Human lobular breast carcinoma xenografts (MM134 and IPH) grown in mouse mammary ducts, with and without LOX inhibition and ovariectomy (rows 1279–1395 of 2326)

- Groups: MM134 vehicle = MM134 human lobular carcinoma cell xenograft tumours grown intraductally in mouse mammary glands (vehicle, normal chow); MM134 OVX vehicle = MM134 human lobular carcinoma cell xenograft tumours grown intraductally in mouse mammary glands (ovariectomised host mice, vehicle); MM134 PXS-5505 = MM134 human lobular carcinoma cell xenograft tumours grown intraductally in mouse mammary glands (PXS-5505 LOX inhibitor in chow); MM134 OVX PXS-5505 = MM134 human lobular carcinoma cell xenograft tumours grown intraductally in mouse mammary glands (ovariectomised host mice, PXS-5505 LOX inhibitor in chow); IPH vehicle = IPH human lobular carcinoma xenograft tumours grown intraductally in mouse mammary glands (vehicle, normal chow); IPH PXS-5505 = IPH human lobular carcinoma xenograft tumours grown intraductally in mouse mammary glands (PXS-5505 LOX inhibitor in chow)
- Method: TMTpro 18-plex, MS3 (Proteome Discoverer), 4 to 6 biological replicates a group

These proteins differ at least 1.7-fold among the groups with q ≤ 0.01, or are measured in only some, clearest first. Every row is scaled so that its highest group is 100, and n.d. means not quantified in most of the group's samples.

{"gene": "HNRNPUL2", "organism": "Homo sapiens", "MM134 vehicle": 100, "MM134 OVX vehicle": 98, "MM134 PXS-5505": 85, "MM134 OVX PXS-5505": 95, "IPH vehicle": 52, "IPH PXS-5505": 51}
{"gene": "Cdipt", "organism": "Mus musculus", "MM134 vehicle": 64, "MM134 OVX vehicle": 100, "MM134 PXS-5505": 92, "MM134 OVX PXS-5505": 66, "IPH vehicle": 33, "IPH PXS-5505": 39}
{"gene": "KIF21A", "organism": "Homo sapiens", "MM134 vehicle": 52, "MM134 OVX vehicle": 49, "MM134 PXS-5505": 50, "MM134 OVX PXS-5505": 41, "IPH vehicle": 100, "IPH PXS-5505": 82}
{"gene": "ESF1", "organism": "Homo sapiens", "MM134 vehicle": 52, "MM134 OVX vehicle": 49, "MM134 PXS-5505": 48, "MM134 OVX PXS-5505": 51, "IPH vehicle": 98, "IPH PXS-5505": 100}
{"gene": "DNAJC19", "organism": "Homo sapiens", "MM134 vehicle": 79, "MM134 OVX vehicle": 37, "MM134 PXS-5505": 37, "MM134 OVX PXS-5505": 37, "IPH vehicle": 100, "IPH PXS-5505": 89}
{"gene": "CBX1", "organism": "Homo sapiens", "MM134 vehicle": 100, "MM134 OVX vehicle": 94, "MM134 PXS-5505": 87, "MM134 OVX PXS-5505": 96, "IPH vehicle": 48, "IPH PXS-5505": 48}
{"gene": "ARFGEF2", "organism": "Homo sapiens", "MM134 vehicle": 34, "MM134 OVX vehicle": 38, "MM134 PXS-5505": 39, "MM134 OVX PXS-5505": 32, "IPH vehicle": 100, "IPH PXS-5505": 85}
{"gene": "TXNDC5", "organism": "Homo sapiens", "MM134 vehicle": 56, "MM134 OVX vehicle": 46, "MM134 PXS-5505": 46, "MM134 OVX PXS-5505": 45, "IPH vehicle": 100, "IPH PXS-5505": 100}
{"gene": "LARP4", "organism": "Homo sapiens", "MM134 vehicle": 45, "MM134 OVX vehicle": 35, "MM134 PXS-5505": 49, "MM134 OVX PXS-5505": 30, "IPH vehicle": 100, "IPH PXS-5505": 74}
{"gene": "STK10", "organism": "Homo sapiens", "MM134 vehicle": 49, "MM134 OVX vehicle": 50, "MM134 PXS-5505": 51, "MM134 OVX PXS-5505": 56, "IPH vehicle": 100, "IPH PXS-5505": 96}
{"gene": "CORO1C", "organism": "Homo sapiens", "MM134 vehicle": 73, "MM134 OVX vehicle": 42, "MM134 PXS-5505": 55, "MM134 OVX PXS-5505": 41, "IPH vehicle": 100, "IPH PXS-5505": 93}
{"gene": "ACACA", "organism": "Homo sapiens", "MM134 vehicle": 33, "MM134 OVX vehicle": 39, "MM134 PXS-5505": 36, "MM134 OVX PXS-5505": 34, "IPH vehicle": 100, "IPH PXS-5505": 86}
{"gene": "SAMD4B", "organism": "Homo sapiens", "MM134 vehicle": 36, "MM134 OVX vehicle": 36, "MM134 PXS-5505": 31, "MM134 OVX PXS-5505": 28, "IPH vehicle": 100, "IPH PXS-5505": 82}
{"gene": "SRSF9", "organism": "Homo sapiens", "MM134 vehicle": 98, "MM134 OVX vehicle": 96, "MM134 PXS-5505": 98, "MM134 OVX PXS-5505": 100, "IPH vehicle": 52, "IPH PXS-5505": 51}
{"gene": "CLPTM1", "organism": "Homo sapiens", "MM134 vehicle": 54, "MM134 OVX vehicle": 42, "MM134 PXS-5505": 43, "MM134 OVX PXS-5505": 40, "IPH vehicle": 100, "IPH PXS-5505": 95}
{"gene": "Fyb1", "organism": "Mus musculus", "MM134 vehicle": 53, "MM134 OVX vehicle": 47, "MM134 PXS-5505": 39, "MM134 OVX PXS-5505": 50, "IPH vehicle": 100, "IPH PXS-5505": 97}
{"gene": "QTRT1", "organism": "Homo sapiens", "MM134 vehicle": 92, "MM134 OVX vehicle": 90, "MM134 PXS-5505": 100, "MM134 OVX PXS-5505": 81, "IPH vehicle": 41, "IPH PXS-5505": 48}
{"gene": "Myof", "organism": "Mus musculus", "MM134 vehicle": 58, "MM134 OVX vehicle": 42, "MM134 PXS-5505": 50, "MM134 OVX PXS-5505": 47, "IPH vehicle": 88, "IPH PXS-5505": 100}
{"gene": "Nova2", "organism": "Mus musculus", "MM134 vehicle": 100, "MM134 OVX vehicle": 92, "MM134 PXS-5505": 86, "MM134 OVX PXS-5505": 100, "IPH vehicle": 43, "IPH PXS-5505": 39}
{"gene": "RCOR3", "organism": "Homo sapiens", "MM134 vehicle": 100, "MM134 OVX vehicle": 94, "MM134 PXS-5505": 88, "MM134 OVX PXS-5505": 92, "IPH vehicle": 43, "IPH PXS-5505": 40}
{"gene": "TCEAL4", "organism": "Homo sapiens", "MM134 vehicle": 100, "MM134 OVX vehicle": 92, "MM134 PXS-5505": 75, "MM134 OVX PXS-5505": 92, "IPH vehicle": 46, "IPH PXS-5505": 50}
{"gene": "RELA", "organism": "Homo sapiens", "MM134 vehicle": 55, "MM134 OVX vehicle": 52, "MM134 PXS-5505": 54, "MM134 OVX PXS-5505": 52, "IPH vehicle": 100, "IPH PXS-5505": 98}
{"gene": "TMEM63B", "organism": "Homo sapiens", "MM134 vehicle": 46, "MM134 OVX vehicle": 40, "MM134 PXS-5505": 36, "MM134 OVX PXS-5505": 34, "IPH vehicle": 100, "IPH PXS-5505": 82}
{"gene": "SRSF11", "organism": "Homo sapiens", "MM134 vehicle": 100, "MM134 OVX vehicle": 92, "MM134 PXS-5505": 93, "MM134 OVX PXS-5505": 90, "IPH vehicle": 59, "IPH PXS-5505": 53}
{"gene": "Gphn", "organism": "Mus musculus", "MM134 vehicle": 98, "MM134 OVX vehicle": 97, "MM134 PXS-5505": 94, "MM134 OVX PXS-5505": 100, "IPH vehicle": 57, "IPH PXS-5505": 54}
{"gene": "ARCN1", "organism": "Homo sapiens", "MM134 vehicle": 44, "MM134 OVX vehicle": 45, "MM134 PXS-5505": 49, "MM134 OVX PXS-5505": 45, "IPH vehicle": 100, "IPH PXS-5505": 86}
{"gene": "PRKCSH", "organism": "Homo sapiens", "MM134 vehicle": 64, "MM134 OVX vehicle": 49, "MM134 PXS-5505": 56, "MM134 OVX PXS-5505": 52, "IPH vehicle": 100, "IPH PXS-5505": 100}
{"gene": "GUK1", "organism": "Homo sapiens", "MM134 vehicle": 54, "MM134 OVX vehicle": 52, "MM134 PXS-5505": 50, "MM134 OVX PXS-5505": 52, "IPH vehicle": 90, "IPH PXS-5505": 100}
{"gene": "AGRN", "organism": "Homo sapiens", "MM134 vehicle": 100, "MM134 OVX vehicle": 82, "MM134 PXS-5505": 92, "MM134 OVX PXS-5505": 85, "IPH vehicle": 55, "IPH PXS-5505": 47}
{"gene": "ARFGEF3", "organism": "Homo sapiens", "MM134 vehicle": 42, "MM134 OVX vehicle": 39, "MM134 PXS-5505": 37, "MM134 OVX PXS-5505": 30, "IPH vehicle": 100, "IPH PXS-5505": 82}
{"gene": "PGM2", "organism": "Homo sapiens", "MM134 vehicle": 87, "MM134 OVX vehicle": 91, "MM134 PXS-5505": 61, "MM134 OVX PXS-5505": 100, "IPH vehicle": 39, "IPH PXS-5505": 37}
{"gene": "FBP1", "organism": "Homo sapiens", "MM134 vehicle": 77, "MM134 OVX vehicle": 100, "MM134 PXS-5505": 61, "MM134 OVX PXS-5505": 93, "IPH vehicle": 44, "IPH PXS-5505": 38}
{"gene": "SFPQ", "organism": "Homo sapiens", "MM134 vehicle": 100, "MM134 OVX vehicle": 88, "MM134 PXS-5505": 84, "MM134 OVX PXS-5505": 81, "IPH vehicle": 50, "IPH PXS-5505": 51}
{"gene": "ACLY", "organism": "Homo sapiens", "MM134 vehicle": 48, "MM134 OVX vehicle": 36, "MM134 PXS-5505": 37, "MM134 OVX PXS-5505": 28, "IPH vehicle": 100, "IPH PXS-5505": 81}
{"gene": "RCC1", "organism": "Homo sapiens", "MM134 vehicle": 68, "MM134 OVX vehicle": 54, "MM134 PXS-5505": 63, "MM134 OVX PXS-5505": 53, "IPH vehicle": 100, "IPH PXS-5505": 93}
{"gene": "TK1", "organism": "Homo sapiens", "MM134 vehicle": 82, "MM134 OVX vehicle": 35, "MM134 PXS-5505": 76, "MM134 OVX PXS-5505": 33, "IPH vehicle": 100, "IPH PXS-5505": 95}
{"gene": "Inip", "organism": "Mus musculus", "MM134 vehicle": 100, "MM134 OVX vehicle": 82, "MM134 PXS-5505": 99, "MM134 OVX PXS-5505": 87, "IPH vehicle": 50, "IPH PXS-5505": 50}
{"gene": "MYEF2", "organism": "Homo sapiens", "MM134 vehicle": 100, "MM134 OVX vehicle": 78, "MM134 PXS-5505": 70, "MM134 OVX PXS-5505": 80, "IPH vehicle": 37, "IPH PXS-5505": 37}
{"gene": "PEG10", "organism": "Homo sapiens", "MM134 vehicle": 73, "MM134 OVX vehicle": 35, "MM134 PXS-5505": 69, "MM134 OVX PXS-5505": 39, "IPH vehicle": 100, "IPH PXS-5505": 77}
{"gene": "NUDT9", "organism": "Homo sapiens", "MM134 vehicle": 100, "MM134 OVX vehicle": 82, "MM134 PXS-5505": 69, "MM134 OVX PXS-5505": 73, "IPH vehicle": 37, "IPH PXS-5505": 36}
{"gene": "PPM1K", "organism": "Homo sapiens", "MM134 vehicle": 59, "MM134 OVX vehicle": 36, "MM134 PXS-5505": 48, "MM134 OVX PXS-5505": 43, "IPH vehicle": 100, "IPH PXS-5505": 96}
{"gene": "FAM83H", "organism": "Homo sapiens", "MM134 vehicle": 53, "MM134 OVX vehicle": 35, "MM134 PXS-5505": 49, "MM134 OVX PXS-5505": 42, "IPH vehicle": 100, "IPH PXS-5505": 85}
{"gene": "GOLM1", "organism": "Homo sapiens", "MM134 vehicle": 64, "MM134 OVX vehicle": 36, "MM134 PXS-5505": 49, "MM134 OVX PXS-5505": 37, "IPH vehicle": 98, "IPH PXS-5505": 100}
{"gene": "GSS", "organism": "Homo sapiens", "MM134 vehicle": 48, "MM134 OVX vehicle": 45, "MM134 PXS-5505": 44, "MM134 OVX PXS-5505": 48, "IPH vehicle": 100, "IPH PXS-5505": 86}
{"gene": "TRIM47", "organism": "Homo sapiens", "MM134 vehicle": 46, "MM134 OVX vehicle": 31, "MM134 PXS-5505": 42, "MM134 OVX PXS-5505": 31, "IPH vehicle": 96, "IPH PXS-5505": 100}
{"gene": "Col4a1", "organism": "Mus musculus", "MM134 vehicle": 39, "MM134 OVX vehicle": 84, "MM134 PXS-5505": 79, "MM134 OVX PXS-5505": 100, "IPH vehicle": 26, "IPH PXS-5505": 18}
{"gene": "TRIP13", "organism": "Homo sapiens", "MM134 vehicle": 79, "MM134 OVX vehicle": 35, "MM134 PXS-5505": 71, "MM134 OVX PXS-5505": 35, "IPH vehicle": 100, "IPH PXS-5505": 94}
{"gene": "TPP1", "organism": "Homo sapiens", "MM134 vehicle": 94, "MM134 OVX vehicle": 85, "MM134 PXS-5505": 100, "MM134 OVX PXS-5505": 83, "IPH vehicle": 42, "IPH PXS-5505": 45}
{"gene": "H2AC4", "organism": "Homo sapiens", "MM134 vehicle": 100, "MM134 OVX vehicle": 71, "MM134 PXS-5505": 58, "MM134 OVX PXS-5505": 67, "IPH vehicle": 40, "IPH PXS-5505": 39}
{"gene": "RTRAF", "organism": "Homo sapiens", "MM134 vehicle": 100, "MM134 OVX vehicle": 98, "MM134 PXS-5505": 81, "MM134 OVX PXS-5505": 95, "IPH vehicle": 45, "IPH PXS-5505": 45}
{"gene": "ERH", "organism": "Homo sapiens", "MM134 vehicle": 79, "MM134 OVX vehicle": 80, "MM134 PXS-5505": 100, "MM134 OVX PXS-5505": 91, "IPH vehicle": 42, "IPH PXS-5505": 38}
{"gene": "THTPA", "organism": "Homo sapiens", "MM134 vehicle": 92, "MM134 OVX vehicle": 100, "MM134 PXS-5505": 77, "MM134 OVX PXS-5505": 100, "IPH vehicle": 46, "IPH PXS-5505": 45}
{"gene": "HLA-G", "organism": "Homo sapiens", "MM134 vehicle": 52, "MM134 OVX vehicle": 32, "MM134 PXS-5505": 39, "MM134 OVX PXS-5505": 40, "IPH vehicle": 96, "IPH PXS-5505": 100}
{"gene": "ARFIP2", "organism": "Homo sapiens", "MM134 vehicle": 91, "MM134 OVX vehicle": 100, "MM134 PXS-5505": 77, "MM134 OVX PXS-5505": 86, "IPH vehicle": 37, "IPH PXS-5505": 35}
{"gene": "RAB9A", "organism": "Homo sapiens", "MM134 vehicle": 44, "MM134 OVX vehicle": 37, "MM134 PXS-5505": 39, "MM134 OVX PXS-5505": 38, "IPH vehicle": 79, "IPH PXS-5505": 100}
{"gene": "CXorf38", "organism": "Homo sapiens", "MM134 vehicle": 44, "MM134 OVX vehicle": 37, "MM134 PXS-5505": 51, "MM134 OVX PXS-5505": 33, "IPH vehicle": 100, "IPH PXS-5505": 97}
{"gene": "Ptpn6", "organism": "Mus musculus", "MM134 vehicle": 41, "MM134 OVX vehicle": 49, "MM134 PXS-5505": 50, "MM134 OVX PXS-5505": 50, "IPH vehicle": 100, "IPH PXS-5505": 94}
{"gene": "Dlgap4", "organism": "Mus musculus", "MM134 vehicle": 64, "MM134 OVX vehicle": 53, "MM134 PXS-5505": 59, "MM134 OVX PXS-5505": 54, "IPH vehicle": 100, "IPH PXS-5505": 94}
{"gene": "MYD88", "organism": "Homo sapiens", "MM134 vehicle": 45, "MM134 OVX vehicle": 46, "MM134 PXS-5505": 41, "MM134 OVX PXS-5505": 43, "IPH vehicle": 100, "IPH PXS-5505": 92}
{"gene": "HMCES", "organism": "Homo sapiens", "MM134 vehicle": 100, "MM134 OVX vehicle": 67, "MM134 PXS-5505": 76, "MM134 OVX PXS-5505": 66, "IPH vehicle": 43, "IPH PXS-5505": 41}
{"gene": "Q6ZSR9", "organism": "Homo sapiens", "MM134 vehicle": 40, "MM134 OVX vehicle": 41, "MM134 PXS-5505": 37, "MM134 OVX PXS-5505": 40, "IPH vehicle": 100, "IPH PXS-5505": 91}
{"gene": "RAD50", "organism": "Homo sapiens", "MM134 vehicle": 45, "MM134 OVX vehicle": 41, "MM134 PXS-5505": 46, "MM134 OVX PXS-5505": 40, "IPH vehicle": 100, "IPH PXS-5505": 85}
{"gene": "DYNC1I2", "organism": "Homo sapiens", "MM134 vehicle": 56, "MM134 OVX vehicle": 41, "MM134 PXS-5505": 43, "MM134 OVX PXS-5505": 44, "IPH vehicle": 100, "IPH PXS-5505": 95}
{"gene": "GALT", "organism": "Homo sapiens", "MM134 vehicle": 93, "MM134 OVX vehicle": 98, "MM134 PXS-5505": 83, "MM134 OVX PXS-5505": 100, "IPH vehicle": 54, "IPH PXS-5505": 44}
{"gene": "RAD23A", "organism": "Homo sapiens", "MM134 vehicle": 100, "MM134 OVX vehicle": 84, "MM134 PXS-5505": 87, "MM134 OVX PXS-5505": 97, "IPH vehicle": 51, "IPH PXS-5505": 47}
{"gene": "ECSIT", "organism": "Homo sapiens", "MM134 vehicle": 100, "MM134 OVX vehicle": 89, "MM134 PXS-5505": 72, "MM134 OVX PXS-5505": 78, "IPH vehicle": 38, "IPH PXS-5505": 38}
{"gene": "CNPY4", "organism": "Homo sapiens", "MM134 vehicle": 64, "MM134 OVX vehicle": 45, "MM134 PXS-5505": 46, "MM134 OVX PXS-5505": 51, "IPH vehicle": 94, "IPH PXS-5505": 100}
{"gene": "COA7", "organism": "Homo sapiens", "MM134 vehicle": 100, "MM134 OVX vehicle": 65, "MM134 PXS-5505": 82, "MM134 OVX PXS-5505": 65, "IPH vehicle": 40, "IPH PXS-5505": 41}
{"gene": "SNRNP70", "organism": "Homo sapiens", "MM134 vehicle": 100, "MM134 OVX vehicle": 91, "MM134 PXS-5505": 86, "MM134 OVX PXS-5505": 95, "IPH vehicle": 45, "IPH PXS-5505": 45}
{"gene": "COPS8", "organism": "Homo sapiens", "MM134 vehicle": 100, "MM134 OVX vehicle": 82, "MM134 PXS-5505": 76, "MM134 OVX PXS-5505": 79, "IPH vehicle": 47, "IPH PXS-5505": 46}
{"gene": "VCP", "organism": "Homo sapiens", "MM134 vehicle": 87, "MM134 OVX vehicle": 80, "MM134 PXS-5505": 100, "MM134 OVX PXS-5505": 87, "IPH vehicle": 47, "IPH PXS-5505": 47}
{"gene": "GSDMD", "organism": "Homo sapiens", "MM134 vehicle": 47, "MM134 OVX vehicle": 41, "MM134 PXS-5505": 47, "MM134 OVX PXS-5505": 40, "IPH vehicle": 100, "IPH PXS-5505": 88}
{"gene": "SCYL2", "organism": "Homo sapiens", "MM134 vehicle": 43, "MM134 OVX vehicle": 36, "MM134 PXS-5505": 38, "MM134 OVX PXS-5505": 30, "IPH vehicle": 100, "IPH PXS-5505": 93}
{"gene": "LUC7L2", "organism": "Homo sapiens", "MM134 vehicle": 100, "MM134 OVX vehicle": 82, "MM134 PXS-5505": 100, "MM134 OVX PXS-5505": 82, "IPH vehicle": 52, "IPH PXS-5505": 58}
{"gene": "Myo1d", "organism": "Mus musculus", "MM134 vehicle": 40, "MM134 OVX vehicle": 40, "MM134 PXS-5505": 56, "MM134 OVX PXS-5505": 43, "IPH vehicle": 100, "IPH PXS-5505": 77}
{"gene": "HSPD1", "organism": "Homo sapiens", "MM134 vehicle": 53, "MM134 OVX vehicle": 48, "MM134 PXS-5505": 46, "MM134 OVX PXS-5505": 46, "IPH vehicle": 100, "IPH PXS-5505": 93}
{"gene": "VPS37C", "organism": "Homo sapiens", "MM134 vehicle": 100, "MM134 OVX vehicle": 71, "MM134 PXS-5505": 84, "MM134 OVX PXS-5505": 87, "IPH vehicle": 53, "IPH PXS-5505": 42}
{"gene": "UBAC1", "organism": "Homo sapiens", "MM134 vehicle": 47, "MM134 OVX vehicle": 39, "MM134 PXS-5505": 38, "MM134 OVX PXS-5505": 49, "IPH vehicle": 80, "IPH PXS-5505": 100}
{"gene": "SPG21", "organism": "Homo sapiens", "MM134 vehicle": 48, "MM134 OVX vehicle": 50, "MM134 PXS-5505": 51, "MM134 OVX PXS-5505": 50, "IPH vehicle": 100, "IPH PXS-5505": 97}
{"gene": "UBE2E1", "organism": "Homo sapiens", "MM134 vehicle": 90, "MM134 OVX vehicle": 95, "MM134 PXS-5505": 83, "MM134 OVX PXS-5505": 100, "IPH vehicle": 54, "IPH PXS-5505": 58}
{"gene": "CNOT10", "organism": "Homo sapiens", "MM134 vehicle": 51, "MM134 OVX vehicle": 40, "MM134 PXS-5505": 43, "MM134 OVX PXS-5505": 33, "IPH vehicle": 100, "IPH PXS-5505": 88}
{"gene": "DCTN1", "organism": "Homo sapiens", "MM134 vehicle": 93, "MM134 OVX vehicle": 100, "MM134 PXS-5505": 78, "MM134 OVX PXS-5505": 86, "IPH vehicle": 41, "IPH PXS-5505": 33}
{"gene": "TIPIN", "organism": "Homo sapiens", "MM134 vehicle": 100, "MM134 OVX vehicle": 49, "MM134 PXS-5505": 75, "MM134 OVX PXS-5505": 42, "IPH vehicle": 38, "IPH PXS-5505": 37}
{"gene": "NME2", "organism": "Homo sapiens", "MM134 vehicle": 49, "MM134 OVX vehicle": 43, "MM134 PXS-5505": 48, "MM134 OVX PXS-5505": 42, "IPH vehicle": 87, "IPH PXS-5505": 100}
{"gene": "HGH1", "organism": "Homo sapiens", "MM134 vehicle": 61, "MM134 OVX vehicle": 48, "MM134 PXS-5505": 56, "MM134 OVX PXS-5505": 50, "IPH vehicle": 100, "IPH PXS-5505": 100}
{"gene": "KLC2", "organism": "Homo sapiens", "MM134 vehicle": 46, "MM134 OVX vehicle": 46, "MM134 PXS-5505": 46, "MM134 OVX PXS-5505": 44, "IPH vehicle": 100, "IPH PXS-5505": 88}
{"gene": "ADD1", "organism": "Homo sapiens", "MM134 vehicle": 57, "MM134 OVX vehicle": 39, "MM134 PXS-5505": 62, "MM134 OVX PXS-5505": 45, "IPH vehicle": 100, "IPH PXS-5505": 95}
{"gene": "CDK16", "organism": "Homo sapiens", "MM134 vehicle": 45, "MM134 OVX vehicle": 43, "MM134 PXS-5505": 41, "MM134 OVX PXS-5505": 42, "IPH vehicle": 100, "IPH PXS-5505": 99}
{"gene": "PGRMC1", "organism": "Homo sapiens", "MM134 vehicle": 57, "MM134 OVX vehicle": 49, "MM134 PXS-5505": 42, "MM134 OVX PXS-5505": 46, "IPH vehicle": 97, "IPH PXS-5505": 100}
{"gene": "SEC22B", "organism": "Homo sapiens", "MM134 vehicle": 38, "MM134 OVX vehicle": 40, "MM134 PXS-5505": 45, "MM134 OVX PXS-5505": 42, "IPH vehicle": 100, "IPH PXS-5505": 98}
{"gene": "CCDC124", "organism": "Homo sapiens", "MM134 vehicle": 76, "MM134 OVX vehicle": 48, "MM134 PXS-5505": 52, "MM134 OVX PXS-5505": 47, "IPH vehicle": 93, "IPH PXS-5505": 100}
{"gene": "UBE2N", "organism": "Homo sapiens", "MM134 vehicle": 100, "MM134 OVX vehicle": 98, "MM134 PXS-5505": 99, "MM134 OVX PXS-5505": 98, "IPH vehicle": 49, "IPH PXS-5505": 50}
{"gene": "PGK1", "organism": "Homo sapiens", "MM134 vehicle": 63, "MM134 OVX vehicle": 56, "MM134 PXS-5505": 47, "MM134 OVX PXS-5505": 53, "IPH vehicle": 100, "IPH PXS-5505": 93}
{"gene": "MMAB", "organism": "Homo sapiens", "MM134 vehicle": 47, "MM134 OVX vehicle": 38, "MM134 PXS-5505": 33, "MM134 OVX PXS-5505": 40, "IPH vehicle": 100, "IPH PXS-5505": 96}
{"gene": "UBXN7", "organism": "Homo sapiens", "MM134 vehicle": 100, "MM134 OVX vehicle": 74, "MM134 PXS-5505": 72, "MM134 OVX PXS-5505": 87, "IPH vehicle": 41, "IPH PXS-5505": 44}
{"gene": "MARS2", "organism": "Homo sapiens", "MM134 vehicle": 41, "MM134 OVX vehicle": 39, "MM134 PXS-5505": 39, "MM134 OVX PXS-5505": 36, "IPH vehicle": 100, "IPH PXS-5505": 93}
{"gene": "ILVBL", "organism": "Homo sapiens", "MM134 vehicle": 41, "MM134 OVX vehicle": 38, "MM134 PXS-5505": 32, "MM134 OVX PXS-5505": 28, "IPH vehicle": 100, "IPH PXS-5505": 82}
{"gene": "FAM98A", "organism": "Homo sapiens", "MM134 vehicle": 47, "MM134 OVX vehicle": 41, "MM134 PXS-5505": 47, "MM134 OVX PXS-5505": 40, "IPH vehicle": 100, "IPH PXS-5505": 99}
{"gene": "BOLA2", "organism": "Homo sapiens", "MM134 vehicle": 55, "MM134 OVX vehicle": 51, "MM134 PXS-5505": 56, "MM134 OVX PXS-5505": 55, "IPH vehicle": 100, "IPH PXS-5505": 94}
{"gene": "TBC1D23", "organism": "Homo sapiens", "MM134 vehicle": 39, "MM134 OVX vehicle": 48, "MM134 PXS-5505": 38, "MM134 OVX PXS-5505": 42, "IPH vehicle": 100, "IPH PXS-5505": 88}
{"gene": "PEX1", "organism": "Homo sapiens", "MM134 vehicle": 43, "MM134 OVX vehicle": 42, "MM134 PXS-5505": 40, "MM134 OVX PXS-5505": 41, "IPH vehicle": 100, "IPH PXS-5505": 90}
{"gene": "ACTR5", "organism": "Homo sapiens", "MM134 vehicle": 100, "MM134 OVX vehicle": 79, "MM134 PXS-5505": 85, "MM134 OVX PXS-5505": 89, "IPH vehicle": 53, "IPH PXS-5505": 49}
{"gene": "TACC3", "organism": "Homo sapiens", "MM134 vehicle": 98, "MM134 OVX vehicle": 36, "MM134 PXS-5505": 79, "MM134 OVX PXS-5505": 45, "IPH vehicle": 99, "IPH PXS-5505": 100}
{"gene": "COG8", "organism": "Homo sapiens", "MM134 vehicle": 40, "MM134 OVX vehicle": 34, "MM134 PXS-5505": 33, "MM134 OVX PXS-5505": 31, "IPH vehicle": 100, "IPH PXS-5505": 88}
{"gene": "DHRS7", "organism": "Homo sapiens", "MM134 vehicle": 45, "MM134 OVX vehicle": 44, "MM134 PXS-5505": 37, "MM134 OVX PXS-5505": 41, "IPH vehicle": 100, "IPH PXS-5505": 79}
{"gene": "COG7", "organism": "Homo sapiens", "MM134 vehicle": 36, "MM134 OVX vehicle": 42, "MM134 PXS-5505": 36, "MM134 OVX PXS-5505": 34, "IPH vehicle": 100, "IPH PXS-5505": 85}
{"gene": "RAB3GAP2", "organism": "Homo sapiens", "MM134 vehicle": 35, "MM134 OVX vehicle": 40, "MM134 PXS-5505": 39, "MM134 OVX PXS-5505": 35, "IPH vehicle": 100, "IPH PXS-5505": 88}
{"gene": "KPNA4", "organism": "Homo sapiens", "MM134 vehicle": 100, "MM134 OVX vehicle": 85, "MM134 PXS-5505": 82, "MM134 OVX PXS-5505": 78, "IPH vehicle": 52, "IPH PXS-5505": 42}
{"gene": "PAOX", "organism": "Homo sapiens", "MM134 vehicle": 47, "MM134 OVX vehicle": 47, "MM134 PXS-5505": 47, "MM134 OVX PXS-5505": 47, "IPH vehicle": 100, "IPH PXS-5505": 79}
{"gene": "CTBS", "organism": "Homo sapiens", "MM134 vehicle": 100, "MM134 OVX vehicle": 86, "MM134 PXS-5505": 86, "MM134 OVX PXS-5505": 95, "IPH vehicle": 52, "IPH PXS-5505": 47}
{"gene": "PEX7", "organism": "Homo sapiens", "MM134 vehicle": 86, "MM134 OVX vehicle": 100, "MM134 PXS-5505": 85, "MM134 OVX PXS-5505": 86, "IPH vehicle": 59, "IPH PXS-5505": 45}
{"gene": "TRIP10", "organism": "Homo sapiens", "MM134 vehicle": 47, "MM134 OVX vehicle": 48, "MM134 PXS-5505": 45, "MM134 OVX PXS-5505": 50, "IPH vehicle": 100, "IPH PXS-5505": 93}
{"gene": "ADSS1", "organism": "Homo sapiens", "MM134 vehicle": 51, "MM134 OVX vehicle": 57, "MM134 PXS-5505": 45, "MM134 OVX PXS-5505": 44, "IPH vehicle": 100, "IPH PXS-5505": 96}
{"gene": "SEC24A", "organism": "Homo sapiens", "MM134 vehicle": 42, "MM134 OVX vehicle": 44, "MM134 PXS-5505": 45, "MM134 OVX PXS-5505": 42, "IPH vehicle": 100, "IPH PXS-5505": 97}
{"gene": "BCAT2", "organism": "Homo sapiens", "MM134 vehicle": 53, "MM134 OVX vehicle": 54, "MM134 PXS-5505": 43, "MM134 OVX PXS-5505": 50, "IPH vehicle": 100, "IPH PXS-5505": 87}
{"gene": "KAT6A", "organism": "Homo sapiens", "MM134 vehicle": 100, "MM134 OVX vehicle": 70, "MM134 PXS-5505": 66, "MM134 OVX PXS-5505": 58, "IPH vehicle": 32, "IPH PXS-5505": 36}
{"gene": "SDC1", "organism": "Homo sapiens", "MM134 vehicle": 50, "MM134 OVX vehicle": 53, "MM134 PXS-5505": 45, "MM134 OVX PXS-5505": 67, "IPH vehicle": 97, "IPH PXS-5505": 100}